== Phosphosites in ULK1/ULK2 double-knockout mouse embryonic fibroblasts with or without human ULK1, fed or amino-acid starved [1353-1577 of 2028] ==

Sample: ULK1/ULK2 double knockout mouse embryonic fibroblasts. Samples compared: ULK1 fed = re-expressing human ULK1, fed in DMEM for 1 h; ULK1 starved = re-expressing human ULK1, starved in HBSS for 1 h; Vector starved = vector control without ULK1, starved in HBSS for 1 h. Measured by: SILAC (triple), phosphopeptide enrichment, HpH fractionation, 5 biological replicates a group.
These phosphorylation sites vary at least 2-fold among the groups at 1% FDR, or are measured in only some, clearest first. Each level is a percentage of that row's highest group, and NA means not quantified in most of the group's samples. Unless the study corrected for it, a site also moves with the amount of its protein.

Gene,Residue,Protein id,Protein name,ULK1 fed,ULK1 starved,Vector starved
Cend1,S90,Q9JKC6,Cell cycle exit and neuronal differentiation protein 1,100,42,42
Atl2,S24,Q6PA06,Atlastin-2,100,17,24
Ttc7b,S630,E9Q6P5,Tetratricopeptide repeat protein 7B,91,42,100
Eif3a,S1149,P23116,Eukaryotic translation initiation factor 3 subunit A,100,38,46
Gtse1,S68,Q8R080,G2 and S phase-expressed protein 1,100,53,34
Pak2,S152,Q8CIN4,Serine/threonine-protein kinase PAK 2,100,53,48
Vim,S430,P20152,Vimentin,100,72,48
Lin54,S314,Q571G4,Protein lin-54 homolog,100,48,49
Gja1,S255,P23242,Gap junction alpha-1 protein,100,38,36
Tns2,S991,Q8CGB6,Tensin-2,39,52,100
Hivep3,S710,A2A884,Transcription factor HIVEP3,100,47,40
Map1b,S1251,P14873,Microtubule-associated protein 1B,43,100,98
Nfatc4,T226,Q8K120,"Nuclear factor of activated T-cells, cytoplasmic 4",49,74,100
Ap3b1,S610,Q9Z1T1,AP-3 complex subunit beta-1,50,85,100
Snx16,S70,Q8C080,Sorting nexin-16,100,59,46
Tsc1,S1074,Q9EP53,Hamartin,100,40,54
Synrg,S974,Q5SV85,Synergin gamma,100,88,39
Sox13,S378,Q04891,Transcription factor SOX-13,100,58,48
Sptan1,S1479,P16546,"Spectrin alpha chain, non-erythrocytic 1",100,77,34
Pdzd8,S830,B9EJ80,PDZ domain-containing protein 8,77,100,29
Usp36,S918,B1AQJ2,Ubiquitin carboxyl-terminal hydrolase 36,45,69,100
Ahnak,S5536,E9Q616,AHNAK nucleoprotein,100,57,49
Cabin1,S1439,G3X8Q1,Calcineurin-binding protein cabin-1,38,92,100
Tgfb1i1,T33,Q62219,Transforming growth factor beta-1-induced transcript 1 protein,48,76,100
Tns2,S481,Q8CGB6,Tensin-2,41,48,100
Gsk3b,S389,Q9WV60,Glycogen synthase kinase-3 beta,41,79,100
Pdcd4,S94,Q61823,Programmed cell death protein 4,38,100,69
Vim,S83,P20152,Vimentin,100,94,40
Ssh3,S9,Q8K330,Protein phosphatase Slingshot homolog 3,45,88,100
Map1a,S908,Q9QYR6,Microtubule-associated protein 1A,45,82,100
Clec2l,S29,P0C7M9,C-type lectin domain family 2 member L,100,43,47
Arhgap22,S397,Q8BL80,Rho GTPase-activating protein 22,100,43,49
Herc1,S1342,E9PZP8,HECT-type E3 ubiquitin transferase,76,100,46
Ercc5,S384,P35689,DNA excision repair protein ERCC-5,49,92,100
Tsc1,S518,Q9EP53,Hamartin,48,75,100
Micall2,S655,Q3TN34,MICAL-like protein 2,43,100,94
Pex14,S44,Q9R0A0,Peroxisomal membrane protein PEX14,43,64,100
Ccdc6,S360,D3YZP9,Coiled-coil domain-containing protein 6,49,63,100
Selenon,S13,D3Z2R5,Selenoprotein N,47,85,100
Itpkb,S42,B2RXC2,Kinase,100,45,48
Flnb,S2325,Q80X90,Filamin-B,49,73,100
Nes,T158,Q6P5H2,Nestin,46,84,100
Lima1,S485,Q9ERG0,LIM domain and actin-binding protein 1,50,61,100
Pcm1,S110,Q9R0L6,Pericentriolar material 1 protein,50,69,100
Chd6,S1343,A3KFM7,Chromodomain-helicase-DNA-binding protein 6,39,57,100
L3mbtl3,T609,Q8BLB7,Lethal(3)malignant brain tumor-like protein 3,100,42,62
Rprd2,S738,Q6NXI6,Regulation of nuclear pre-mRNA domain-containing protein 2,50,77,100
Camlg,T16,P49070,Guided entry of tail-anchored proteins factor CAMLG,100,47,30
Ripk1,S313,Q60855,Receptor-interacting serine/threonine-protein kinase 1,47,61,100
Rapgef1,S386,Q3UHC1,CRK SH3-binding GNRP,36,82,100
Bcl9l,T954,Q67FY2,B-cell CLL/lymphoma 9-like protein,100,56,49
Hells,S486,Q60848,Lymphocyte-specific helicase,100,51,44
Map1b,S1384,P14873,Microtubule-associated protein 1B,49,99,100
Eif3g,S189,Q9Z1D1,Eukaryotic translation initiation factor 3 subunit G,100,97,25
Rps28,S23,P62858,Small ribosomal subunit protein eS28,100,39,29
Add2,S594,Q9QYB8,Beta-adducin,100,37,34
Sox4,S244,Q06831,Transcription factor SOX-4,100,74,43
Cdk5rap2,S485,Q8K389,CDK5 regulatory subunit-associated protein 2,48,60,100
Mtmr2,S21,Q9Z2D1,"Phosphatidylinositol-3,5-bisphosphate 3-phosphatase MTMR2",38,59,100
Copa,S1193,Q8CIE6,Coatomer subunit alpha,41,98,100
Ly75,S1704,Q60767,Lymphocyte antigen 75,50,83,100
Neo1,S1225,P97798,Neogenin,100,47,43
Mrc2,S1455,Q64449,C-type mannose receptor 2,41,52,100
Nbeal1,S1401,E9PYP2,Neurobeachin like 1,46,51,100
Klc2,S575,O88448,Kinesin light chain 2,50,100,94
Exosc5,S19,Q9CRA8,Exosome complex component RRP46,39,69,100
Rrp1b,S287,Q91YK2,Ribosomal RNA processing protein 1 homolog B,42,83,100
Pkd2,S949,O35245,Polycystin-2,100,93,40
Zkscan4,S33,Q5SZT6,Zinc finger with KRAB and SCAN domains 4,44,53,100
Dennd2a,S327,Q8C4S8,DENN domain-containing protein 2A,100,48,43
Epb41l1,S430,Q9Z2H5,Band 4.1-like protein 1,71,100,24
Svil,S761,Q8K4L3,Supervillin,100,50,53
Nes,S688,Q6P5H2,Nestin,44,100,93
Cct4,S381,P80315,T-complex protein 1 subunit delta,47,89,100
Vasp,S317,P70460,Vasodilator-stimulated phosphoprotein,47,66,100
Map1b,S339,P14873,Microtubule-associated protein 1B,40,100,79
Bcl9l,S931,Q67FY2,B-cell CLL/lymphoma 9-like protein,100,55,44
Ehbp1l1,S1383,Q99MS7,EH domain-binding protein 1-like protein 1,43,74,100
Shkbp1,S621,Q6P7W2,SH3KBP1-binding protein 1,46,66,100
Arfgef1,S393,G3X9K3,Brefeldin A-inhibited guanine nucleotide-exchange protein 1,58,100,24
Flna,S2510,Q8BTM8,Filamin-A,40,58,100
Rps6ka4,S343,Q9Z2B9,Ribosomal protein S6 kinase alpha-4,100,49,39
Tmem115,S306,Q9WUH1,Transmembrane protein 115,75,100,24
Srgap3,S759,Q812A2,SLIT-ROBO Rho GTPase-activating protein 3,49,42,100
Huwe1,S3374,Q7TMY8,E3 ubiquitin-protein ligase HUWE1,44,87,100
Stmn1,S25,P54227,Stathmin,100,44,52
Phf14,T280,Q9D4H9,PHD finger protein 14,48,78,100
Ppp6r1,S826,Q7TSI3,Serine/threonine-protein phosphatase 6 regulatory subunit 1,46,100,98
Atg14,S9,Q8CDJ3,Beclin 1-associated autophagy-related key regulator,64,100,42
Phldb2,S241,Q8K1N2,Pleckstrin homology-like domain family B member 2,100,41,46
Casp8ap2,S1516,Q9WUF3,CASP8-associated protein 2,44,100,93
Arid5b,S958,Q8BM75,AT-rich interactive domain-containing protein 5B,100,41,65
Rasal2,S182,E9PW37,RAS protein activator like 2,100,44,49
Phactr4,T425,Q501J7,Phosphatase and actin regulator 4,45,71,100
Phldb2,S536,Q8K1N2,Pleckstrin homology-like domain family B member 2,42,69,100
Tpd52l2,S96,Q9CYZ2,Tumor protein D54,77,100,33
Zc3h11a,S743,Q6NZF1,Zinc finger CCCH domain-containing protein 11A,100,31,37
Anln,S444,Q8K298,Anillin,100,31,48
Flna,S2128,Q8BTM8,Filamin-A,48,93,100
Mprip,T623,P97434,Myosin phosphatase Rho-interacting protein,100,43,52
Lox,S102,P28301,Protein-lysine 6-oxidase,27,100,56
Phldb1,S683,Q6PDH0,Pleckstrin homology-like domain family B member 1,100,78,45
Sh3kbp1,S555,Q8R550,SH3 domain-containing kinase-binding protein 1,45,73,100
Ddhd2,S447,Q80Y98,Triacylglycerol hydrolase DDHD2,45,53,100
Dock5,S1788,B2RY04,Dedicator of cytokinesis protein 5,100,46,56
Rapgef6,S1165,Q5NCJ1,Rap guanine nucleotide exchange factor (GEF) 6,100,48,39
Slc38a10,S608,Q5I012,Solute carrier family 38 member 10,47,57,100
Cic,S1511,Q924A2,Protein capicua homolog,100,35,60
Ahctf1,S1930,Q8CJF7,Protein ELYS,100,51,36
Clip1,S347,Q922J3,CAP-Gly domain-containing linker protein 1,43,66,100
Pcyt1a,S233,P49586,Choline-phosphate cytidylyltransferase A,100,53,42
Dennd4a,S1100,E9Q8V6,DENN domain containing 4A,47,62,100
Tecr,S58,Q9CY27,Very-long-chain enoyl-CoA reductase,95,100,31
Kmt2d,S2231,Q6PDK2,Histone-lysine N-methyltransferase 2D,100,51,48
Plekhg3,S1129,Q4VAC9,Pleckstrin homology domain-containing family G member 3,100,58,46
Ctnna1,T654,P26231,Catenin alpha-1,100,47,54
Champ1,S603,Q8K327,Chromosome alignment-maintaining phosphoprotein 1,100,62,50
Nop56,S528,Q9D6Z1,Nucleolar protein 56,46,76,100
Uap1l1,S490,Q3TW96,UDP-N-acetylhexosamine pyrophosphorylase-like protein 1,100,47,48
Mrtfb,S531,P59759,Myocardin-related transcription factor B,100,49,62
Svil,S1077,Q8K4L3,Supervillin,100,40,74
Ptk2b,S375,Q9QVP9,Protein-tyrosine kinase 2-beta,93,100,47
Rnf6,S559,Q9DBU5,E3 ubiquitin-protein ligase RNF6,100,54,47
Rplp1,S101,P47955,Large ribosomal subunit protein P1,49,81,100
Basp1,S160,Q91XV3,Brain acid soluble protein 1,81,100,30
Gas2l1,S316,Q8JZP9,GAS2-like protein 1,44,67,100
Stk39,S383,Q9Z1W9,STE20/SPS1-related proline-alanine-rich protein kinase,39,74,100
Plgrkt,S132,Q9D3P8,Plasminogen receptor (KT),94,100,45
Osbpl9,S326,A2A8Z1,Oxysterol-binding protein-related protein 9,42,62,100
Dbn1,T394,Q9QXS6,Drebrin,100,48,48
Mapk8ip3,S1192,Q9ESN9,C-Jun-amino-terminal kinase-interacting protein 3,46,100,67
Scyl1,S300,Q9EQC5,N-terminal kinase-like protein,92,100,35
Slc23a2,S78,Q9EPR4,Solute carrier family 23 member 2,100,47,50
Ctnnd1,S920,P30999,Catenin delta-1,51,100,50
Kmt2a,S195,P55200,Histone-lysine N-methyltransferase 2A,100,44,45
Atf3,T162,Q60765,Cyclic AMP-dependent transcription factor ATF-3,100,42,37
Ncaph,T182,Q8C156,Condensin complex subunit 2,49,86,100
Ndc1,S407,Q8VCB1,Nucleoporin NDC1,57,100,46
Prrc2c,S901,Q3TLH4,Protein PRRC2C,100,31,46
Sh3rf1,S805,Q69ZI1,E3 ubiquitin-protein ligase SH3RF1,41,89,100
Sash1,S718,P59808,SAM and SH3 domain-containing protein 1,100,38,45
Tanc2,S1981,A2A690,Protein TANC2,100,48,72
Plcb3,S537,P51432,"1-phosphatidylinositol 4,5-bisphosphate phosphodiesterase beta-3",100,62,35
Tiam1,S726,Q60610,Rho guanine nucleotide exchange factor TIAM1,47,97,100
Acaca,S5,Q5SWU9,Acetyl-CoA carboxylase 1,100,50,54
Tmpo,S660,Q61033,"Lamina-associated polypeptide 2, isoforms alpha/zeta",46,71,100
Pcm1,T1847,Q9R0L6,Pericentriolar material 1 protein,49,97,100
Maged2,S101,Q9ER67,Melanoma-associated antigen D1,41,83,100
Plcb4,T886,Q91UZ1,Phosphoinositide phospholipase C,56,43,100
Slc1a4,S502,O35874,Neutral amino acid transporter A,49,100,94
Nes,S731,Q6P5H2,Nestin,44,100,97
Irs2,S590,P81122,Insulin receptor substrate 2,100,43,34
Phldb1,S463,Q6PDH0,Pleckstrin homology-like domain family B member 1,100,49,53
Gorasp2,T225,Q99JX3,Golgi reassembly-stacking protein 2,100,46,53
Tlk2,S108,O55047,Serine/threonine-protein kinase tousled-like 2,36,73,100
Srrm2,S1604,Q8BTI8,Serine/arginine repetitive matrix protein 2,100,50,48
Ercc5,S341,P35689,DNA excision repair protein ERCC-5,48,77,100
Eed,S34,Q921E6,Polycomb protein EED,100,59,46
Aprt,S15,P08030,Adenine phosphoribosyltransferase,100,65,48
Rab14,S180,Q91V41,Ras-related protein Rab-14,66,100,42
Scyl3,S435,Q9DBQ7,Protein-associating with the carboxyl-terminal domain of ezrin,46,70,100
Sec16a,S554,E9QAT4,Protein transport protein Sec16A,38,100,100
Gorab,S335,Q8BRM2,RAB6-interacting golgin,48,61,100
Cep170,S355,Q6A065,Centrosomal protein of 170 kDa,50,63,100
Ssh1,S585,Q76I79,Protein phosphatase Slingshot homolog 1,100,30,53
Mepce,T188,Q8K3A9,7SK snRNA methylphosphate capping enzyme,37,100,94
Lrch1,S522,P62046,Leucine-rich repeat and calponin homology domain-containing protein 1,50,78,100
Cip2a,T586,Q8BWY9,Protein CIP2A,47,95,100
Mtmr4,S601,Q91XS1,"Phosphatidylinositol-3,5-bisphosphate 3-phosphatase MTMR4",92,100,49
Spata31e3,S607,Q3V0M1,"Gene model 906, (NCBI)",46,88,100
Cstpp1,S296,Q8BHR8,Centriolar satellite-associated tubulin polyglutamylase complex regulator 1,41,100,91
Fbh1,S172,Q8K2I9,F-box DNA helicase 1,45,100,83
Crybg1,S1007,A0A0G2JG52,Crystallin beta-gamma domain containing 1,80,48,100
Wipf2,S267,Q6PEV3,WAS/WASL-interacting protein family member 2,100,62,48
Dtna,T501,Q9D2N4,Dystrobrevin alpha,100,43,81
Pdlim7,S111,Q3TJD7,PDZ and LIM domain protein 7,34,81,100
Cdc42ep1,S368,Q91W92,Cdc42 effector protein 1,49,70,100
Ncapg,S899,E9PWG6,"Non-SMC condensin I complex, subunit G",42,100,98
Osbpl9,S325,A2A8Z1,Oxysterol-binding protein-related protein 9,46,67,100
Plec,S4633,Q9QXS1,Plectin,40,87,100
Filip1l,S1033,Q6P6L0,Filamin A-interacting protein 1-like,48,100,87
Larp1,T701,Q6ZQ58,La-related protein 1,100,44,40
Tor4a,S92,Q8BH02,Torsin-4A,48,61,100
Farp1,S336,F8VPU2,"FERM, ARHGEF and pleckstrin domain-containing protein 1",100,46,41
Calu,S69,O35887,Calumenin,100,49,54
Pom121,S355,Q8K3Z9,Nuclear envelope pore membrane protein POM 121,65,100,45
Rapgef1,S10,Q3UHC1,CRK SH3-binding GNRP,42,80,100
Cavin2,S327,Q63918,Caveolae-associated protein 2,47,59,100
Ankrd34a,S399,B2RW11,Ankyrin repeat domain 34A,63,100,40
Fn1,S2475,P11276,Fibronectin,34,65,100
Antxr1,S561,Q9CZ52,Anthrax toxin receptor 1,50,54,100
Ptch1,S1183,Q61115,Protein patched homolog 1,43,100,93
Apbb1ip,S532,Q8R5A3,Amyloid beta A4 precursor protein-binding family B member 1-interacting protein,100,93,43
Ablim1,S466,Q8K4G5,Actin-binding LIM protein 1,100,56,47
Bsdc1,S371,Q80Y55,BSD domain-containing protein 1,46,100,55
Limd1,S308,Q9QXD8,LIM domain-containing protein 1,100,49,57
Gpbp1l1,T353,Q6NZP2,Vasculin-like protein 1,50,100,86
Ahctf1,S1354,Q8CJF7,Protein ELYS,100,83,26
Pkd2,S70,O35245,Polycystin-2,100,40,48
Oga,S511,Q9EQQ9,Protein O-GlcNAcase,47,100,63
Epb41l3,S428,Q9WV92,Band 4.1-like protein 3,70,100,47
Flna,T1750,Q8BTM8,Filamin-A,100,36,78
Sobp,S627,Q0P5V2,Sine oculis-binding protein homolog,63,36,100
Chd3,S1653,B1AR17,Chromodomain helicase DNA binding protein 3,46,78,100
Sipa1l2,S1461,Q80TE4,Signal-induced proliferation-associated 1-like protein 2,100,51,46
Eif4e,S24,P63073,Eukaryotic translation initiation factor 4E,44,73,100
Arhgap29,S920,Q8CGF1,Rho GTPase-activating protein 29,100,37,56
Eloa,S515,Q8CB77,Elongin-A,100,75,50
Psip1,T141,Q99JF8,PC4 and SFRS1-interacting protein,100,49,45
Nup88,S710,Q8CEC0,Nuclear pore complex protein Nup88,37,66,100
Rbm12b2,S390,Q66JV4,RNA-binding protein 12B-B,38,100,68
Zfc3h1,S808,B2RT41,"Zinc finger, C3H1-type containing",49,84,100
Golga4,S41,Q91VW5,Golgin subfamily A member 4,100,53,49
Hivep3,S2324,A2A884,Transcription factor HIVEP3,100,61,48
Brwd1,S697,Q921C3,Bromodomain and WD repeat-containing protein 1,100,65,49
Ablim1,S479,Q8K4G5,Actin-binding LIM protein 1,100,51,48
Bmi1,S110,P25916,Polycomb complex protein BMI-1,48,100,77
Arfgef2,S264,A2A5R2,Brefeldin A-inhibited guanine nucleotide-exchange protein 2,49,100,88
Slc4a10,S238,Q5DTL9,Sodium-driven chloride bicarbonate exchanger,100,47,56
Ankle2,S940,Q6P1H6,Ankyrin repeat and LEM domain-containing protein 2,100,50,32
Tmpo,T74,Q61033,"Lamina-associated polypeptide 2, isoforms alpha/zeta",47,63,100
Tns2,S832,Q8CGB6,Tensin-2,46,54,100
Chd1,S1619,P40201,Chromodomain-helicase-DNA-binding protein 1,100,48,52
Mcph1,S327,Q7TT79,Microcephalin,100,60,43
Palld,S901,Q9ET54,Palladin,100,51,46